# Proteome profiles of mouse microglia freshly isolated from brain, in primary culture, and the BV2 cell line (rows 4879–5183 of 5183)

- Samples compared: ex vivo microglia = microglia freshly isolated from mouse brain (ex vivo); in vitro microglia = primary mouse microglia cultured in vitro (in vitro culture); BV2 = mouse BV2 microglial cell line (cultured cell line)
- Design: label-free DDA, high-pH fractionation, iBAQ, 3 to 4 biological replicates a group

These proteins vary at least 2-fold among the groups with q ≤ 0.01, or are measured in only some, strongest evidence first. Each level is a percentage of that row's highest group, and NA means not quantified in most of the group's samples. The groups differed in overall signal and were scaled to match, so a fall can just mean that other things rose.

| gene name | name | ex vivo microglia | in vitro microglia | BV2 |
| --- | --- | --- | --- | --- |
| Mtco2 | Cytochrome c oxidase subunit 2 | 41 | 54 | 100 |
| Atp5mf | ATP synthase F(0) complex subunit f, mitochondrial | 35 | 100 | 81 |
| Fmnl2 | Formin-like protein 2 | 36 | 100 | 50 |
| Pla2g12a | Group XIIA secretory phospholipase A2 | 39 | NA | 100 |
| Pacc1 | Proton-activated chloride channel | 35 | 60 | 100 |
| Phf20 | PHD finger protein 20 | 100 | NA | 38 |
| Tfg | TFG protein | 100 | 97 | 47 |
| Cyb5d2 | Neuferricin | 100 | 42 | NA |
| Slc12a7 | Solute carrier family 12 member 7 | NA | 39 | 100 |
| Tubgcp4 | Gamma-tubulin complex component 4 | 42 | 58 | 100 |
| Cryab | Alpha-crystallin B chain | 100 | 35 | NA |
| Mocos | Molybdenum cofactor sulfurase | NA | 45 | 100 |
| Mcrip1 | Mapk-regulated corepressor-interacting protein 1 | 100 | 42 | 46 |
| Vps26c | Vacuolar protein sorting-associated protein 26C | 37 | 100 | 62 |
| Eif4enif1 | Eukaryotic translation initiation factor 4E transporter | 100 | 38 | 49 |
| Copg2 | Coatomer subunit gamma-2 | 66 | 100 | 41 |
| Git1 | ARF GTPase-activating protein GIT1 | 38 | 100 | 49 |
| Cers2 | Ceramide synthase 2 | 45 | 90 | 100 |
| Vps33b | Vacuolar protein sorting-associated protein 33B | 40 | 83 | 100 |
| Iah1 | Isoamyl acetate-hydrolyzing esterase 1 homolog | 44 | 100 | 51 |
| Rab5a | Ras-related protein Rab-5A | 69 | 100 | 47 |
| Micu2 | Calcium uptake protein 2, mitochondrial | 36 | 51 | 100 |
| Arf1/Arf3 | ADP-ribosylation factor 1 | 61 | 100 | 45 |
| Plau | Urokinase-type plasminogen activator | NA | 45 | 100 |
| Ankhd1 | Ankyrin repeat and KH domain containing 1 | 47 | 50 | 100 |
| Sec63 | Translocation protein SEC63 homolog | 49 | 92 | 100 |
| Ndufa2 | NADH dehydrogenase [ubiquinone] 1 alpha subcomplex subunit 2 | 100 | 44 | 80 |
| Ubap2l | Ubiquitin-associated protein 2-like | 54 | 48 | 100 |
| Des | Desmin | 100 | 39 | NA |
| Ccdc28a | Coiled-coil domain containing 28A | 100 | 36 | NA |
| Stambp | STAM-binding protein | 100 | 61 | 40 |
| Ankrd46 | Ankyrin repeat domain-containing protein 46 | 100 | 38 | 99 |
| Gripap1 | GRIP1-associated protein 1 | 47 | 63 | 100 |
| Arhgdib | Rho GDP-dissociation inhibitor 2 | 90 | 100 | 48 |
| Lsm14b | Protein LSM14 homolog B | 39 | NA | 100 |
| Samm50 | Sorting and assembly machinery component 50 homolog | 49 | 78 | 100 |
| Trappc1 | Trafficking protein particle complex subunit 1 | 37 | 100 | 37 |
| Ppm1f | Protein phosphatase 1F | 100 | 71 | 45 |
| Dtd1 | D-aminoacyl-tRNA deacylase 1 | 74 | 36 | 100 |
| Ndufa7 | NADH dehydrogenase [ubiquinone] 1 alpha subcomplex subunit 7 | 100 | 53 | 39 |
| Gatd1 | Glutamine amidotransferase-like class 1 domain-containing protein 1 | 74 | 100 | 49 |
| Rnpc3 | RNA-binding region-containing protein 3 | 100 | NA | 48 |
| Ralgapa1 | Ral GTPase-activating protein subunit alpha-1 | 38 | 100 | 63 |
| Pip4p2 | Type 2 phosphatidylinositol 4,5-bisphosphate 4-phosphatase | 39 | 100 | 78 |
| Fahd2a | Oxaloacetate tautomerase Fahd2a, mitochondrial | 69 | 41 | 100 |
| Rgl3 | Ral guanine nucleotide dissociation stimulator-like 3 | 40 | 100 | NA |
| Ybx1 | Y-box-binding protein 1 | 48 | 91 | 100 |
| Mob2 | MOB kinase activator 2 | 55 | 100 | 40 |
| Msr1 | Macrophage scavenger receptor types I and II | NA | 100 | 40 |
| Ifitm2 | Interferon-induced transmembrane protein 2 | NA | 31 | 100 |
| Plp2 | Proteolipid protein 2 | NA | 49 | 100 |
| Slc38a7 | Sodium-coupled neutral amino acid transporter 7 | 39 | 83 | 100 |
| Agpat2 | 1-acyl-sn-glycerol-3-phosphate acyltransferase beta | 51 | 100 | 38 |
| Trappc4 | Trafficking protein particle complex subunit 4 | 45 | 100 | 56 |
| Acd | Adrenocortical dysplasia protein | 100 | NA | 40 |
| Nckipsd | NCK-interacting protein with SH3 domain | 43 | 100 | 66 |
| Kifbp | KIF-binding protein | 42 | 100 | 84 |
| Ciapin1 | Anamorsin | 39 | 44 | 100 |
| Stx8 | Syntaxin-8 | 48 | 100 | 88 |
| Stat6 | Signal transducer and transcription activator 6 | 100 | 85 | 49 |
| Cyth2 | Cytohesin-2 | NA | 100 | 46 |
| Gtpbp1 | GTP-binding protein 1 | 100 | 71 | 49 |
| Magt1 | Dolichyl-diphosphooligosaccharide--protein glycosyltransferase subunit MAGT1 | 86 | 100 | 49 |
| Tfcp2 | Alpha-globin transcription factor CP2 | 55 | 37 | 100 |
| Reep3 | Receptor expression-enhancing protein 3 | 48 | 100 | 38 |
| Timm50 | Mitochondrial import inner membrane translocase subunit TIM50 | 48 | 51 | 100 |
| Arap1 | Arf-GAP with Rho-GAP domain, ANK repeat and PH domain-containing protein 1 | 50 | 100 | 54 |
| Qser1 | Glutamine and serine-rich protein 1 | 100 | NA | 39 |
| Tmed10 | Transmembrane emp24 domain-containing protein 10 | 60 | 100 | 46 |
| Chrac1 | Chromatin accessibility complex protein 1 | 100 | 49 | 68 |
| Chmp5 | Charged multivesicular body protein 5 | 60 | 100 | 49 |
| Dctn4 | Dynactin subunit 4 | 47 | 100 | 53 |
| Use1 | Vesicle transport protein USE1 | 100 | 47 | 87 |
| Atxn2l | Ataxin-2-like protein | 63 | 100 | 48 |
| Mpdu1 | Mannose-P-dolichol utilization defect 1 protein | 89 | 100 | 47 |
| Dpp9 | Dipeptidyl peptidase 9 | 47 | 78 | 100 |
| Camk2g | Calcium/calmodulin-dependent protein kinase type II subunit gamma | 100 | 87 | 46 |
| Was | Actin nucleation-promoting factor WAS | 60 | 100 | 46 |
| Sorbs2 | Sorbin and SH3 domain-containing protein 2 | 100 | 37 | NA |
| Yif1b | Protein YIF1B | 93 | 100 | 49 |
| Casp1 | Caspase-1 | 49 | 72 | 100 |
| Abhd10 | Palmitoyl-protein thioesterase ABHD10, mitochondrial | 45 | NA | 100 |
| Chid1 | Chitinase domain-containing protein 1 | 47 | 72 | 100 |
| Gpaa1 | GPI-anchor transamidase component GPAA1 | 57 | 100 | 42 |
| Zrsr2 | U2 small nuclear ribonucleoprotein auxiliary factor 35 kDa subunit-related protein 2 | 100 | NA | 43 |
| Usp10 | Ubiquitin carboxyl-terminal hydrolase 10 | 48 | 51 | 100 |
| Rabggtb | Geranylgeranyl transferase type-2 subunit beta | 75 | 43 | 100 |
| Tpcn2 | Two pore channel protein 2 | NA | 100 | 41 |
| Nudt14 | Uridine diphosphate glucose pyrophosphatase NUDT14 | 100 | 49 | 82 |
| Akt2 | RAC-beta serine/threonine-protein kinase | 100 | 61 | 40 |
| Ppp2r5a | Serine/threonine-protein phosphatase 2A 56 kDa regulatory subunit alpha isoform | 75 | 100 | 40 |
| Cnot3 | CCR4-NOT transcription complex subunit 3 | 100 | 83 | 48 |
| Limk1 | LIM domain kinase 1 | 100 | 66 | 39 |
| Spout1 | 28S rRNA (uridine-N(3))-methyltransferase | 47 | NA | 100 |
| Bax | Apoptosis regulator BAX | 45 | 100 | 96 |
| Ythdf2 | YTH domain-containing family protein 2 | 100 | 46 | 78 |
| Ptpn9 | Tyrosine-protein phosphatase non-receptor type 9 | 42 | 100 | 52 |
| Rasal1 | RasGAP-activating-like protein 1 | 40 | 44 | 100 |
| Eif2b4 | Translation initiation factor eIF2B subunit delta | 47 | 67 | 100 |
| Srcin1 | SRC kinase signaling inhibitor 1 | 42 | NA | 100 |
| Ank2 | Ankyrin-2 | 100 | 42 | 95 |
| Vipas39 | Spermatogenesis-defective protein 39 homolog | 41 | 65 | 100 |
| Pcyox1l | Prenylcysteine oxidase 1-like | 100 | 42 | 86 |
| Ppp1r13l | RelA-associated inhibitor | NA | 100 | 43 |
| Cox4i1 | Cytochrome c oxidase subunit 4 isoform 1, mitochondrial | 50 | 95 | 100 |
| Lztfl1 | Leucine zipper transcription factor-like protein 1 | 47 | 100 | 48 |
| Rab35 | Ras-related protein Rab-35 | 80 | 100 | 43 |
| Sergef | Secretion-regulating guanine nucleotide exchange factor | 43 | 47 | 100 |
| Cox7a2 | Cytochrome c oxidase subunit 7A2, mitochondrial | 35 | NA | 100 |
| Zc3h15 | Zinc finger CCCH domain-containing protein 15 | 49 | 47 | 100 |
| Pan3 | PAN2-PAN3 deadenylation complex subunit Pan3 | 80 | 100 | 40 |
| Rufy1 | RUN and FYVE domain-containing protein 1 | 50 | 100 | 61 |
| Ndufb3 | NADH dehydrogenase [ubiquinone] 1 beta subcomplex subunit 3 | 68 | 49 | 100 |
| Echdc1 | Ethylmalonyl-CoA decarboxylase | 100 | 47 | 98 |
| Letmd1 | LETM1 domain-containing protein 1 | 100 | 61 | 46 |
| Golph3l | Golgi phosphoprotein 3-like | 51 | 43 | 100 |
| Sh3glb2 | Endophilin-B2 | 45 | 100 | 65 |
| Hsdl2 | Hydroxysteroid dehydrogenase-like protein 2 | 100 | 49 | 42 |
| Atg3 | Ubiquitin-like-conjugating enzyme ATG3 | 47 | 100 | 79 |
| Gmfb | Glia maturation factor beta | 100 | 45 | 54 |
| Clu | Clusterin | 74 | 40 | 100 |
| Ppp2r1b | Serine/threonine-protein phosphatase 2A 65 kDa regulatory subunit A beta isoform | 43 | 45 | 100 |
| Ca13 | Carbonic anhydrase 13 | NA | 39 | 100 |
| Traf3ip3 | TRAF3-interacting JNK-activating modulator | 100 | NA | 43 |
| Rbp1 | Retinol-binding protein 1 | 36 | 100 | NA |
| Rock1 | Rho-associated protein kinase 1 | 100 | 72 | 44 |
| Pgp | Glycerol-3-phosphate phosphatase | 100 | 62 | 50 |
| Abcc4 | ATP-binding cassette sub-family C member 4 | 42 | 100 | 95 |
| Sec61g | Protein transport protein Sec61 subunit gamma | 46 | 100 | 65 |
| Jmjd6 | Bifunctional arginine demethylase and lysyl-hydroxylase JMJD6 | 54 | 42 | 100 |
| Sdf2l1 | Stromal cell-derived factor 2-like protein 1 | 47 | 100 | 70 |
| Metap2 | Methionine aminopeptidase 2 | 100 | 65 | 43 |
| Ptdss1 | Phosphatidylserine synthase 1 | 63 | 100 | 41 |
| Abcg2 | Broad substrate specificity ATP-binding cassette transporter ABCG2 | 50 | 49 | 100 |
| Colec12 | Collectin-12 | NA | 46 | 100 |
| Cog2 | Conserved oligomeric Golgi complex subunit 2 | 43 | 69 | 100 |
| Dctn6 | Dynactin subunit 6 | 45 | 100 | 80 |
| Gpnmb | Transmembrane glycoprotein NMB | NA | 54 | 100 |
| Tecr | Very-long-chain enoyl-CoA reductase | 79 | 100 | 48 |
| Vps4a | Vacuolar protein sorting-associated protein 4A | 49 | 100 | 70 |
| Slc7a5 | Large neutral amino acids transporter small subunit 1 | 49 | 44 | 100 |
| Dcakd | Dephospho-CoA kinase domain-containing protein | 61 | 100 | 47 |
| Trim26 | Tripartite motif-containing protein 26 | 100 | 50 | 41 |
| Dcaf6 | DDB1- and CUL4-associated factor 6 | 100 | NA | 50 |
| Oxr1 | Oxidation resistance protein 1 | 49 | 63 | 100 |
| Pdhx | Pyruvate dehydrogenase protein X component, mitochondrial | 50 | 49 | 100 |
| Flywch1 | FLYWCH-type zinc finger-containing protein 1 | 42 | 100 | NA |
| Mycbp2 | E3 ubiquitin-protein ligase MYCBP2 | 100 | 42 | 84 |
| Armt1 | Damage-control phosphatase ARMT1 | 45 | 55 | 100 |
| Septin11 | Septin-11 | 49 | 67 | 100 |
| Erg28 | Ergosterol biosynthetic protein 28 homolog | 100 | 47 | 84 |
| Pef1 | Peflin | 57 | 42 | 100 |
| Pdpk1 | 3-phosphoinositide-dependent protein kinase 1 | 47 | 84 | 100 |
| Agps | Alkyldihydroxyacetonephosphate synthase, peroxisomal | 54 | 49 | 100 |
| R3hdm1 | R3H domain containing 1 | 43 | 57 | 100 |
| Snrpd1 | Small nuclear ribonucleoprotein Sm D1 | 100 | 66 | 42 |
| Tubgcp3 | Gamma-tubulin complex component 3 | 100 | 49 | 93 |
| Naa35 | N-alpha-acetyltransferase 35, NatC auxiliary subunit | 46 | 65 | 100 |
| RtcA | RNA 3'-terminal phosphate cyclase | 100 | 47 | 60 |
| Larp4b | La-related protein 4B | 48 | 100 | 59 |
| Marchf5 | E3 ubiquitin-protein ligase MARCHF5 | 46 | 73 | 100 |
| Cog3 | Conserved oligomeric Golgi complex subunit 3 | 43 | 61 | 100 |
| Q9CRC3 | UPF0235 protein C15orf40 homolog | 70 | 100 | 46 |
| Traf3 | TNF receptor-associated factor 3 | 43 | 100 | 73 |
| Endod1 | Endonuclease domain-containing 1 protein | 47 | 100 | NA |
| Bnip3l | BCL2/adenovirus E1B 19 kDa protein-interacting protein 3-like | 100 | 43 | 72 |
| Kbtbd2 | Kelch repeat and BTB domain-containing protein 2 | 100 | 51 | 44 |
| Zfp36l2 | mRNA decay activator protein ZFP36L2 | 43 | 63 | 100 |
| Kdsr | 3-ketodihydrosphingosine reductase | 84 | 100 | 49 |
| Poglut3 | Protein O-glucosyltransferase 3 | 52 | 100 | 47 |
| Fah | Fumarylacetoacetase | 100 | 47 | NA |
| Arhgap10 | Rho GTPase-activating protein 10 | NA | 46 | 100 |
| Prkce | Protein kinase C epsilon type | 100 | NA | 44 |
| Cog8 | Conserved oligomeric Golgi complex subunit 8 | 46 | 100 | 100 |
| Igf1 | Insulin-like growth factor 1 | NA | 41 | 100 |
| Acbd5 | Acyl-CoA-binding domain-containing protein 5 | 100 | 67 | 47 |
| Agpat1 | 1-acyl-sn-glycerol-3-phosphate acyltransferase alpha | 56 | 100 | 44 |
| Mmut | Methylmalonyl-CoA mutase, mitochondrial | 47 | 48 | 100 |
| Micos10 | MICOS complex subunit Mic10 | 35 | NA | 100 |
| Bnip3 | BCL2/adenovirus E1B 19 kDa protein-interacting protein 3 | NA | 100 | 48 |
| Pyhin1/Ifi214 | Pyrin and HIN domain-containing protein 1 | 51 | 100 | NA |
| Exoc2 | Exocyst complex component 2 | 47 | 100 | 61 |
| Ppp1r18 | Phostensin | 49 | 100 | 63 |
| Rabl6 | Rab-like protein 6 | 48 | 66 | 100 |
| Gstz1 | Maleylacetoacetate isomerase | 58 | 47 | 100 |
| Adrm1 | Proteasomal ubiquitin receptor ADRM1 | 50 | 90 | 100 |
| Nmt1 | Glycylpeptide N-tetradecanoyltransferase 1 | 61 | 100 | 49 |
| Blmh | Bleomycin hydrolase | 48 | 60 | 100 |
| Spryd7 | SPRY domain-containing protein 7 | 48 | 100 | 52 |
| Znfx1 | NFX1-type zinc finger-containing protein 1 | 46 | 100 | 53 |
| Fcgr4 | Low affinity immunoglobulin gamma Fc region receptor III-A | NA | 30 | 100 |
| Cyb561a3 | Lysosomal membrane ascorbate-dependent ferrireductase CYB561A3 | 100 | 25 | NA |
| Tomm20 | Mitochondrial import receptor subunit TOM20 homolog | 47 | 100 | 99 |
| Exog | Nuclease EXOG, mitochondrial | 100 | 78 | 49 |
| Chmp3 | Charged multivesicular body protein 3 | 100 | 95 | 49 |
| Commd4 | COMM domain-containing protein 4 | 97 | 49 | 100 |
| Cbfb | Core-binding factor subunit beta | 100 | 73 | 48 |
| Cltb | Clathrin light chain B | 49 | 95 | 100 |
| Aplf | Aprataxin and PNK-like factor | 100 | NA | 49 |
| Psmd5 | 26S proteasome non-ATPase regulatory subunit 5 | 50 | 87 | 100 |
| Washc4 | WASH complex subunit 4 | 49 | 100 | 72 |
| Vrk2 | Serine/threonine-protein kinase VRK2 | 100 | 76 | 47 |
| Fbxl20 | F-box/LRR-repeat protein 20 | 91 | 100 | 48 |
| Nipa1 | Magnesium transporter NIPA1 | 100 | 56 | 48 |
| Ccz1 | Vacuolar fusion protein CCZ1 homolog | 57 | 100 | 49 |
| Rgs19 | Regulator of G-protein signaling 19 | 57 | 100 | 50 |
| Gja1 | Gap junction alpha-1 protein | 100 | 54 | NA |
| Lamtor4 | Ragulator complex protein LAMTOR4 | 45 | 100 | NA |
| Cnn1 | Calponin-1 | 44 | 100 | NA |
| Fgf2 | Fibroblast growth factor 2 | 100 | 34 | NA |
| Tagln | Transgelin | 58 | 100 | NA |
| Olfml3 | Olfactomedin-like protein 3 | 100 | 52 | NA |
| Hck | Tyrosine-protein kinase HCK | 60 | 100 | NA |
| Alcam | CD166 antigen | NA | 55 | 100 |
| Tppp3 | Tubulin polymerization-promoting protein family member 3 | 100 | 53 | NA |
| Myl9 | Myosin regulatory light polypeptide 9 | 46 | 100 | NA |
| Spp1 | Osteopontin | NA | 52 | 100 |
| Pafah1b3 | Platelet-activating factor acetylhydrolase IB subunit alpha1 | 100 | 63 | NA |
| Pf4 | Platelet factor 4 | NA | 100 | 49 |
| Bid | BH3-interacting domain death agonist | 60 | NA | 100 |
| Cd44 | CD44 antigen | NA | 100 | 71 |
| Rab27a | Ras-related protein Rab-27A | 59 | 100 | NA |
| Hpgd | 15-hydroxyprostaglandin dehydrogenase [NAD(+)] | 100 | 70 | NA |
| Ccl9 | C-C motif chemokine 9 | NA | 57 | 100 |
| Fxyd5 | FXYD domain-containing ion transport regulator 5 | NA | 69 | 100 |
| H2ax | Histone H2AX | 100 | NA | 61 |
| Decr1 | 2,4-dienoyl-CoA reductase [(3E)-enoyl-CoA-producing], mitochondrial | 100 | 73 | NA |
| Npl | N-acetylneuraminate lyase | 77 | 100 | NA |
| Tjp1 | Tight junction protein 1 | 100 | 78 | NA |
| Crip1 | Cysteine-rich protein 1 | 61 | 100 | NA |
| Inpp1 | Inositol polyphosphate 1-phosphatase | 67 | 100 | NA |
| Neu4 | Sialidase-4 | 100 | 72 | NA |
| Chn2 | Beta-chimaerin | 100 | 75 | NA |
| Polr2d | DNA-directed RNA polymerase II subunit RPB4 | 100 | NA | 74 |
| Cbln4 | Cerebellin-4 | 100 | 66 | NA |
| Cuta | Protein CutA | 74 | NA | 100 |
| Myl1/Myl3 | Myosin light chain 1/3, skeletal muscle isoform | 74 | NA | 100 |
| Aph1a | Gamma-secretase subunit APH-1A | NA | 66 | 100 |
| Oas3 | 2'-5'-oligoadenylate synthase 3 | NA | 72 | 100 |
| Cbr3 | Carbonyl reductase [NADPH] 3 | 80 | 100 | NA |
| Serpine2 | Glia-derived nexin | 75 | 100 | NA |
| Cav1 | Caveolin-1 | 85 | 100 | NA |
| F11r | Junctional adhesion molecule A | 82 | 100 | NA |
| Oasl1 | 2'-5'-oligoadenylate synthase-like protein 1 | NA | 87 | 100 |
| Eif2s3y | Eukaryotic translation initiation factor 2 subunit 3, Y-linked | 100 | 88 | NA |
| Rilpl1 | RILP-like protein 1 | 100 | 89 | NA |
| Cavin1 | Caveolae-associated protein 1 | 100 | 95 | NA |
| Pvr | Poliovirus receptor | NA | 95 | 100 |
| Akr1b8 | Aldose reductase-related protein 2 | NA | 100 | 97 |
| Srxn1 | Sulfiredoxin-1 | NA | 100 | 99 |
| Pcp4 | Calmodulin regulator protein PCP4 | 100 | NA | NA |
| Tspan2 | Tetraspanin-2 | 100 | NA | NA |
| Cx3cl1 | Fractalkine | 100 | NA | NA |
| Tagln3 | Transgelin-3 | 100 | NA | NA |
| Mog | Myelin-oligodendrocyte glycoprotein | 100 | NA | NA |
| Ermn | Ermin | 100 | NA | NA |
| Mcam | Cell surface glycoprotein MUC18 | NA | 100 | NA |
| Gpm6a | Neuronal membrane glycoprotein M6-a | 100 | NA | NA |
| Cox19 | Cytochrome c oxidase assembly protein COX19 | NA | NA | 100 |
| Snca | Alpha-synuclein | 100 | NA | NA |
| Slc6a1 | Sodium- and chloride-dependent GABA transporter 1 | 100 | NA | NA |
| Tnfrsf26 | Tumor necrosis factor receptor superfamily member 26 | NA | NA | 100 |
| Timm10 | Mitochondrial import inner membrane translocase subunit Tim10 | NA | NA | 100 |
| Tex101 | Testis-expressed protein 101 | NA | NA | 100 |
| Slc38a1 | Sodium-coupled neutral amino acid symporter 1 | NA | NA | 100 |
| Kcnj10 | ATP-sensitive inward rectifier potassium channel 10 | 100 | NA | NA |
| Ccn1 | CCN family member 1 | NA | 100 | NA |
| Ube2c | Ubiquitin-conjugating enzyme E2 C | NA | NA | 100 |
| Cthrc1 | Collagen triple helix repeat-containing protein 1 | NA | 100 | NA |
| Cd28 | T-cell-specific surface glycoprotein CD28 | NA | NA | 100 |
| Gsta1/Gsta2 | Glutathione S-transferase A1 | NA | 100 | NA |
| Sdhaf2 | Succinate dehydrogenase assembly factor 2, mitochondrial | NA | NA | 100 |
| Znrd2 | Protein ZNRD2 | NA | NA | 100 |
| Upp1 | Uridine phosphorylase 1 | NA | NA | 100 |
| Ca1 | Carbonic anhydrase 1 | 100 | NA | NA |
| Ptgds | Prostaglandin-H2 D-isomerase | 100 | NA | NA |
| Cst7 | Cystatin-F | NA | 100 | NA |
| Syp | Synaptophysin | 100 | NA | NA |
| Tmem100 | Transmembrane protein 100 | 100 | NA | NA |
| Sdc4 | Syndecan-4 | NA | 100 | NA |
| Thbs1 | Thrombospondin-1 | NA | 100 | NA |
| Kctd17 | Potassium channel tetramerisation domain containing 17 | NA | 100 | NA |
| Cbln3 | Cerebellin-3 | NA | 100 | NA |
| Mustn1 | Musculoskeletal embryonic nuclear protein 1 | 100 | NA | NA |
| Vamp1 | Vesicle-associated membrane protein 1 | 100 | NA | NA |
| Wdfy1 | WD repeat and FYVE domain-containing protein 1 | NA | NA | 100 |
| S100a1 | Protein S100-A1 | NA | NA | 100 |
| Trip13 | Pachytene checkpoint protein 2 homolog | NA | NA | 100 |
| Pbk | Lymphokine-activated killer T-cell-originated protein kinase | NA | NA | 100 |
| Oasl2 | 2'-5'-oligoadenylate synthase-like protein 2 | NA | 100 | NA |
| Mt3 | Metallothionein-3 | 100 | NA | NA |
| Gal3st4 | Galactose-3-O-sulfotransferase 4 | 100 | NA | NA |
| Serpine1 | Plasminogen activator inhibitor 1 | NA | 100 | NA |
| Rhox5 | Homeobox protein Rhox5 | NA | NA | 100 |
| Syt1 | Synaptotagmin-1 | 100 | NA | NA |
| Ccnb1 | G2/mitotic-specific cyclin-B1 | NA | NA | 100 |
| Phyhipl | Phytanoyl-CoA hydroxylase-interacting protein-like | 100 | NA | NA |
| Mag | Myelin-associated glycoprotein | 100 | NA | NA |
| Bgn | Biglycan | NA | 100 | NA |
| Nnt | NAD(P) transhydrogenase, mitochondrial | NA | NA | 100 |
| Cfp | Properdin | NA | NA | 100 |
| Acsbg1 | Long-chain-fatty-acid--CoA ligase ACSBG1 | 100 | NA | NA |
| Gpm6b | Neuronal membrane glycoprotein M6-b | 100 | NA | NA |
| Cldn11 | Claudin-11 | 100 | NA | NA |
| Ccl24 | C-C motif chemokine 24 | NA | NA | 100 |